## Host and viral proteome of human HFFF-TERT fibroblasts across a vaccinia virus infection time course (1 to 112 of 451)

Telomerase-immortalised human foreskin fibroblasts (HFFF-TERT) were infected with vaccinia virus strain Western Reserve, a large DNA poxvirus, at high multiplicity and harvested at intervals from 2 to 18 hours, alongside mock-infected cells. Vaccinia expresses early genes from the incoming core, then replicates its DNA in the cytoplasm before switching on intermediate and late genes, which encode most virion structural proteins. Cytosine arabinoside (AraC) blocks viral DNA replication, so infection in its presence shows only the early phase.

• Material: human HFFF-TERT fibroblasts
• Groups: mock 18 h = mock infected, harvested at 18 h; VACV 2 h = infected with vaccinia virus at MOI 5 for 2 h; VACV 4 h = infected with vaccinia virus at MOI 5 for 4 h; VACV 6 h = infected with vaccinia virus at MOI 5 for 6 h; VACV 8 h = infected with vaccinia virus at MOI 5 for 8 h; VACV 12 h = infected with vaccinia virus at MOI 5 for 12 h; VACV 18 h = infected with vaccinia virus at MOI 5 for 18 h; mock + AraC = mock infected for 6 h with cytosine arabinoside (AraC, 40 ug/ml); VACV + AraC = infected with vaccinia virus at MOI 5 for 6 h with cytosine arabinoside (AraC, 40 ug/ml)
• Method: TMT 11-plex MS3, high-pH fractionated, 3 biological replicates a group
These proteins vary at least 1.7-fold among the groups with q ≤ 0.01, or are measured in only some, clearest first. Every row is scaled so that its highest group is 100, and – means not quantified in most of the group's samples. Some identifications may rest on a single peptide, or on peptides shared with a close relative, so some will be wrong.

| gene | accession | name | matched species | mock 18 h | VACV 2 h | VACV 4 h | VACV 6 h | VACV 8 h | VACV 12 h | VACV 18 h | mock + AraC | VACV + AraC |
| --- | --- | --- | --- | --- | --- | --- | --- | --- | --- | --- | --- | --- |
| OPG126 | P07610 | Viral late gene transcription factor 2 | Vaccinia virus | – | 2 | 4 | 26 | 55 | 77 | 100 | – | 5 |
| VACWR163 | P24764 | Semaphorin-like protein A39 | Vaccinia virus | – | 1 | 1 | 6 | 21 | 48 | 100 | – | 2 |
| OPG057 | P04021 | Envelope phospholipase OPG057 | Vaccinia virus | – | 2 | 3 | 8 | 26 | 64 | 100 | – | 4 |
| OPG077 | P16714 | Telomere-binding protein OPG077 | Vaccinia virus | – | 2 | 3 | 19 | 42 | 71 | 100 | – | 3 |
| OPG192 | P68444 | Protein OPG192 | Vaccinia virus | – | 1 | 2 | 5 | 16 | 45 | 100 | – | 2 |
| OPG088 | P68460 | Glutaredoxin-2 | Vaccinia virus | – | <1 | 1 | 6 | 25 | 58 | 100 | – | 2 |
| OPG166 | P24763 | Protein OPG166 | Vaccinia virus | – | <1 | 2 | 13 | 38 | 72 | 100 | – | 2 |
| OPG162 | P24761 | Protein OPG162 | Vaccinia virus | – | 2 | 2 | 7 | 24 | 57 | 100 | – | 3 |
| VACWR148 | P24759 | A-type inclusion protein A25 | Vaccinia virus | – | 1 | 1 | 3 | 12 | 43 | 100 | – | 2 |
| OPG146 | P68714 | Protein OPG146 | Vaccinia virus | – | 2 | 3 | 12 | 42 | 91 | 100 | – | 4 |
| OPG035 | P17361 | Protein OPG035 | Vaccinia virus | – | 3 | 7 | 26 | 47 | 78 | 100 | – | 13 |
| OPG171 | Q76ZN5 | Profilin | Vaccinia virus | – | 2 | 2 | 5 | 11 | 36 | 100 | – | 3 |
| OPG071 | P06856 | DNA polymerase | Vaccinia virus | – | 6 | 20 | 46 | 60 | 80 | 100 | – | 52 |
| OPG136 | P16715 | Major core protein OPG136 precursor | Vaccinia virus | – | 4 | 5 | 9 | 26 | 61 | 100 | – | 7 |
| VACWR085 | P68716 | Assembly protein G7 | Vaccinia virus | – | 3 | 3 | 10 | 33 | 77 | 100 | – | 5 |
| OPG151 | Q76ZP7 | DNA-directed RNA polymerase 133 kDa polypeptide | Vaccinia virus | – | 5 | 12 | 32 | 51 | 74 | 100 | – | 22 |
| OPG190 | Q01227 | Protein OPG190 | Vaccinia virus | – | 2 | 4 | 9 | 25 | 62 | 100 | – | 6 |
| OPG106 | P07239 | Dual specificity protein phosphatase OPG106 | Vaccinia virus | – | 2 | 3 | 9 | 28 | 64 | 100 | – | 4 |
| OPG132 | P29192 | Virion morphogenesis protein OPG132 | Vaccinia virus | – | 3 | 5 | 27 | 57 | 79 | 100 | – | 5 |
| OPG201 | P25212 | Interleukin-1-binding protein | Vaccinia virus | – | 2 | 2 | 12 | 41 | 96 | 100 | – | 3 |
| OPG075 | P68692 | Glutaredoxin-1 | Vaccinia virus | – | 3 | 3 | 7 | 27 | 54 | 100 | – | 4 |
| OPG097 | P07614 | Protein OPG097 | Vaccinia virus | – | 3 | 4 | 8 | 23 | 64 | 100 | – | 5 |
| OPG131 | P68611 | DNA-directed RNA polymerase 19 kDa subunit | Vaccinia virus | – | 5 | 12 | 28 | 46 | 65 | 100 | – | 25 |
| OPG125 | P68440 | Scaffold protein OPG125 | Vaccinia virus | – | 2 | 2 | 8 | 23 | 54 | 100 | – | 3 |
| OPG138 | Q80HV7 | 25 kDa core protein OPG138 | Vaccinia virus | – | 4 | 5 | 17 | 49 | 86 | 100 | – | 6 |
| OPG109 | P68438 | RNA polymerase-associated transcription-specificity factor RAP94 | Vaccinia virus | – | 4 | 5 | 12 | 26 | 62 | 100 | – | 6 |
| OPG064 | P21604 | Protein OPG064 | Vaccinia virus | – | 3 | 8 | 14 | 25 | 53 | 100 | – | 11 |
| OPG112 | P08586 | Late protein OPG112 | Vaccinia virus | – | 1 | 3 | 21 | 50 | 81 | 100 | – | 3 |
| OPG093 | P68613 | Late transcription factor 1 | Vaccinia virus | – | 4 | 7 | 33 | 74 | 100 | 94 | – | 6 |
| OPG087 | P68456 | Late transcription elongation factor OPG087 | Vaccinia virus | – | 2 | 8 | 28 | 47 | 78 | 100 | – | 16 |
| OPG144 | P68593 | Virion membrane protein OPG144 precursor | Vaccinia virus | – | 4 | 5 | 11 | 39 | 78 | 100 | – | 6 |
| OPG066 | P21603 | DNA-directed RNA polymerase 30 kDa polypeptide | Vaccinia virus | – | 7 | 28 | 49 | 62 | 79 | 100 | – | 57 |
| OPG185 | Q01218 | Protein OPG185 | Vaccinia virus | – | 2 | 2 | 7 | 17 | 49 | 100 | – | 4 |
| OPG108 | P07240 | Envelope protein OPG108 | Vaccinia virus | – | 3 | 4 | 8 | 26 | 76 | 100 | – | 5 |
| OPG204 | P25213 | Soluble interferon alpha/beta receptor OPG204 | Vaccinia virus | – | 10 | 41 | 84 | 100 | 98 | 81 | – | 90 |
| OPG080 | P12848 | Ribonucleoside-diphosphate reductase large subunit | Vaccinia virus | – | 6 | 33 | 71 | 85 | 93 | 100 | – | 76 |
| OPG114 | P04300 | Core protein OPG114 | Vaccinia virus | – | 4 | 4 | 10 | 27 | 62 | 100 | – | 5 |
| OPG123 | P05807 | Nucleoside triphosphatase I | Vaccinia virus | – | 5 | 5 | 14 | 32 | 66 | 100 | – | 7 |
| OPG085 | P16713 | Metalloendopeptidase OPG085 | Vaccinia virus | – | 4 | 4 | 12 | 30 | 69 | 100 | – | 6 |
| OPG048 | P11158 | Ribonucleoside-diphosphate reductase small chain | Vaccinia virus | – | 9 | 35 | 72 | 91 | 97 | 100 | – | 87 |
| OPG001 | Q805H7 | Inactive chemokine-binding protein | Vaccinia virus | – | 6 | 15 | 26 | 38 | 74 | 100 | – | 27 |
| OPG098 | P03295 | Core protein VP8 | Vaccinia virus | – | 3 | 4 | 9 | 27 | 61 | 100 | – | 6 |
| OPG133 | P20636 | Early transcription factor 82 kDa subunit | Vaccinia virus | – | 4 | 5 | 13 | 29 | 64 | 100 | – | 6 |
| OPG079 | P12923 | Protein OPG079 | Vaccinia virus | – | 7 | 24 | 52 | 70 | 89 | 100 | – | 61 |
| OPG199 | P15059 | Serine proteinase inhibitor 2 | Vaccinia virus | – | 6 | 34 | 68 | 84 | 93 | 100 | – | 69 |
| OPG129 | P06440 | Major core protein OPG129 | Vaccinia virus | – | 4 | 5 | 9 | 26 | 65 | 100 | – | 6 |
| OPG065 | P21605 | RNA-binding protein OPG065 | Vaccinia virus | – | 7 | 25 | 51 | 68 | 80 | 100 | – | 63 |
| OPG072 | P23373 | Probable FAD-linked sulfhydryl oxidase OPG072 | Vaccinia virus | – | 2 | 3 | 9 | 32 | 64 | 100 | – | 5 |
| OPG154 | P11258 | Protein OPG154 | Vaccinia virus | – | 4 | 4 | 7 | 23 | 56 | 100 | – | 6 |
| OPG113 | P04298 | mRNA-capping enzyme catalytic subunit | Vaccinia virus | – | 6 | 19 | 45 | 60 | 82 | 100 | – | 49 |
| OPG124 | P04318 | mRNA-capping enzyme regulatory subunit OPG124 | Vaccinia virus | – | 6 | 24 | 50 | 65 | 83 | 100 | – | 51 |
| OPG161 | P68617 | Protein OPG161 | Vaccinia virus | – | 3 | 5 | 10 | 25 | 59 | 100 | – | 8 |
| OPG111 | P68698 | DNA topoisomerase 1B | Vaccinia virus | – | 8 | 8 | 19 | 34 | 65 | 100 | – | 12 |
| OPG130 | P29191 | 39kDa core protein OPG130 | Vaccinia virus | – | 4 | 5 | 10 | 28 | 62 | 100 | – | 8 |
| OPG034 | P17368 | Protein OPG034 | Vaccinia virus | – | 8 | 41 | 72 | 96 | 97 | 100 | – | 89 |
| OPG145 | P16712 | Transcript termination protein OPG145 | Vaccinia virus | – | 4 | 9 | 34 | 60 | 81 | 100 | – | 10 |
| OPG110 | P07242 | Late transcription elongation factor OPG110 | Vaccinia virus | – | 4 | 15 | 41 | 60 | 79 | 100 | – | 39 |
| OPG027 | P68600 | Interferon antagonist OPG027 | Vaccinia virus | – | 12 | 51 | 91 | 100 | 93 | 82 | – | 80 |
| OPG062 | P07396 | Phosphoprotein OPG062 | Vaccinia virus | – | 4 | 4 | 10 | 34 | 74 | 100 | – | 6 |
| OPG049 | P24358 | Protein OPG049 | Vaccinia virus | – | 4 | 11 | 23 | 40 | 64 | 100 | – | 17 |
| VACWR025 | P68638 | Complement control protein C3 | Vaccinia virus | – | 3 | 3 | 14 | 50 | 80 | 100 | – | 5 |
| OPG150 | Q80HV2 | Intermediate transcription factor 3 large subunit | Vaccinia virus | – | 9 | 38 | 77 | 94 | 100 | 89 | – | 74 |
| OPG173 | Q80HU0 | Protein OPG173 | Vaccinia virus | – | 5 | 27 | 61 | 79 | 92 | 100 | – | 75 |
| OPG181 | Q01219 | Protein OPG181 | Vaccinia virus | – | 9 | 35 | 72 | 90 | 94 | 100 | – | 77 |
| OPG156 | P24757 | DNA-directed RNA polymerase 35 kDa subunit | Vaccinia virus | – | 6 | 20 | 41 | 63 | 79 | 100 | – | 38 |
| VACWR010 | P03296 | Protein C10 | Vaccinia virus | – | 4 | 11 | 26 | 43 | 64 | 100 | – | 24 |
| OPG178 | Q80HT9 | Thymidylate kinase | Vaccinia virus | – | 11 | 57 | 77 | 71 | 50 | 37 | – | 100 |
| OPG147 | P68712 | Virion membrane protein OPG147 | Vaccinia virus | – | 4 | 5 | 10 | 24 | 87 | 100 | – | 7 |
| OPG175 | P26669 | Cu-Zn superoxide dismutase-like protein OPG175 | Vaccinia virus | – | 5 | 6 | 12 | 30 | 69 | 100 | – | 8 |
| OPG051 | P24359 | Protein OPG051 | Vaccinia virus | – | 11 | 43 | 87 | 100 | 91 | 94 | – | 75 |
| OPG052 | P24360 | Protein OPG052 | Vaccinia virus | – | 4 | 6 | 13 | 31 | 65 | 100 | – | 8 |
| OPG040 | P18384 | Superinfection exclusion protein | Vaccinia virus | – | 2 | 7 | 30 | 51 | 74 | 100 | – | 12 |
| OPG102 | P07617 | Cap-specific mRNA (nucleoside-2'-O-)-methyltransferase | Vaccinia virus | – | 3 | 12 | 31 | 44 | 72 | 100 | – | 30 |
| VACWR020 | P17364 | Protein C8 | Vaccinia virus | – | 3 | 4 | 12 | 37 | 100 | 89 | – | 5 |
| OPG180 | P16272 | DNA ligase | Vaccinia virus | – | 6 | 17 | 47 | 71 | 85 | 100 | – | 38 |
| OPG094 | P07611 | Entry-fusion complex protein OPG094 | Vaccinia virus | – | 6 | 6 | 15 | 35 | 76 | 100 | – | 8 |
| OPG037 | P14356 | Inhibitor of Apoptosis OPG037 | Vaccinia virus | – | 9 | 35 | 74 | 82 | 94 | 100 | – | 73 |
| VACWR198 | Q01221 | Protein B17 | Vaccinia virus | – | 4 | 15 | 26 | 46 | 75 | 100 | – | 22 |
| OPG090 | P68317 | DNA-directed RNA polymerase 7 kDa subunit | Vaccinia virus | – | 6 | 16 | 34 | 53 | 79 | 100 | – | 32 |
| OPG101 | P68563 | Thymidine kinase | Vaccinia virus | – | 8 | 31 | 62 | 75 | 93 | 100 | – | 72 |
| OPG105 | P07392 | DNA-directed RNA polymerase 147 kDa polypeptide | Vaccinia virus | – | 4 | 12 | 31 | 48 | 73 | 100 | – | 23 |
| OPG208 | P15058 | Serine proteinase inhibitor 1 | Vaccinia virus | – | 8 | 21 | 42 | 55 | 82 | 100 | – | 39 |
| VACWR034 | P18378 | Protein K3 | Vaccinia virus | – | 6 | 22 | 48 | 80 | 100 | 100 | – | 23 |
| OPG128 | P07608 | Protein OPG128 | Vaccinia virus | – | 4 | 4 | 10 | 28 | 62 | 100 | – | 6 |
| OPG089 | Q80HX0 | Putative nuclease OPG089 | Vaccinia virus | – | 7 | 41 | 85 | 100 | 95 | 82 | – | 89 |
| OPG084 | P12927 | RNA helicase NPH-II | Vaccinia virus | – | 4 | 5 | 11 | 26 | 66 | 100 | – | 7 |
| OPG022 | P17357 | Interleukin-18-binding protein | Vaccinia virus | – | 7 | 38 | 37 | 45 | 93 | 100 | – | 69 |
| OPG117 | P04305 | Uncoating factor OPG117 | Vaccinia virus | – | 7 | 19 | 48 | 61 | 79 | 100 | – | 43 |
| OPG137 | Q80HV8 | Protein OPG137 | Vaccinia virus | – | 2 | 2 | 6 | 19 | 52 | 100 | – | 3 |
| OPG069 | P68446 | Protein OPG069 | Vaccinia virus | – | 5 | 7 | 30 | 64 | 94 | 100 | – | 7 |
| OPG176 | P26672 | Protein OPG176 | Vaccinia virus | – | 10 | 35 | 62 | 79 | 99 | 100 | – | 79 |
| OPG100 | P07616 | Virion assembly protein OPG100 | Vaccinia virus | – | 4 | 3 | 14 | 41 | 61 | 100 | – | 5 |
| OPG187 | P16913 | B1 kinase | Vaccinia virus | – | 8 | 26 | 52 | 69 | 83 | 100 | – | 48 |
| OPG188 | Q01225 | Poxin | Vaccinia virus | – | 6 | 35 | 53 | 64 | 77 | 100 | – | 58 |
| OPG139 | Q76ZQ4 | Virion membrane protein OPG139 | Vaccinia virus | – | 4 | 4 | 12 | 47 | 81 | 100 | – | 6 |
| OPG155 | P68633 | Envelope protein OPG155 | Vaccinia virus | – | 4 | 6 | 8 | 28 | 60 | 100 | – | 6 |
| OPG073 | P68448 | Core protein OPG073 | Vaccinia virus | – | 3 | 3 | 15 | 34 | 65 | 100 | – | 5 |
| OPG063 | P23371 | Poly(A) polymerase catalytic subunit | Vaccinia virus | – | 6 | 17 | 42 | 58 | 79 | 100 | – | 34 |
| OPG002 | Q76ZJ3 | Truncated CrmB protein | Vaccinia virus | – | 2 | 4 | 10 | 31 | 66 | 100 | – | 6 |
| OPG118 | P04308 | Early transcription factor 70 kDa subunit | Vaccinia virus | – | 7 | 7 | 21 | 38 | 68 | 100 | – | 9 |
| OPG053 | P24361 | Entry-fusion complex associated protein OPG083 | Vaccinia virus | – | 3 | 4 | 8 | 27 | 74 | 100 | – | 6 |
| OPG174 | P26670 | 3 beta-hydroxysteroid dehydrogenase/Delta 5-->4-isomerase | Vaccinia virus | – | 19 | 62 | 88 | 93 | 100 | 98 | – | 80 |
| OPG135 | Q85320 | Virion membrane protein OPG135 | Vaccinia virus | – | 5 | 6 | 14 | 38 | 82 | 100 | – | 8 |
| OPG068 | P21607 | Protein OPG068 | Vaccinia virus | – | 7 | 9 | 22 | 42 | 68 | 100 | – | 9 |
| OPG031 | P17370 | Protein C4 | Vaccinia virus | – | 15 | 54 | 76 | 88 | 96 | 100 | – | 84 |
| OPG054 | Q89121 | Serine/threonine-protein kinase 2 | Vaccinia virus | – | 4 | 6 | 11 | 27 | 72 | 100 | – | 7 |
| OPG061 | Q80HX3 | Protein OPG061 | Vaccinia virus | – | 8 | 43 | 80 | 85 | 79 | 70 | – | 100 |
| OPG116 | P04303 | Uracil-DNA glycosylase | Vaccinia virus | – | 10 | 39 | 87 | 92 | 86 | 89 | – | 100 |
| OPG083 | P12926 | Core protease OPG083 | Vaccinia virus | – | 4 | 4 | 11 | 31 | 74 | 100 | – | 5 |
| OPG164 | P68619 | Protein OPG164 | Vaccinia virus | – | 7 | 19 | 37 | 50 | 72 | 100 | – | 31 |
| OPG30 | P17367 | Protein OPG030 | Vaccinia virus | – | 6 | 45 | 84 | 82 | 86 | 88 | – | 100 |
| FBXO22 | Q8NEZ5 | F-box only protein 22 | Homo sapiens | 98 | 93 | 75 | 55 | 34 | 18 | 14 | 100 | 53 |

Viral proteins were not detected in mock-infected cells and most climb steadily through infection, though the interferon antagonist OPG039 peaks at 8 hours and then declines. Late and structural proteins such as core proteins, the scaffold protein and virion morphogenesis proteins stay very low under AraC, whereas the early interferon antagonist OPG039 and the apoptosis inhibitor OPG037 reach much of their peak level despite AraC. Several host proteins, including DAZAP2, RTL8C, OLFML3 and PRRX1, fall progressively to between a quarter and a half of their mock level by 18 hours.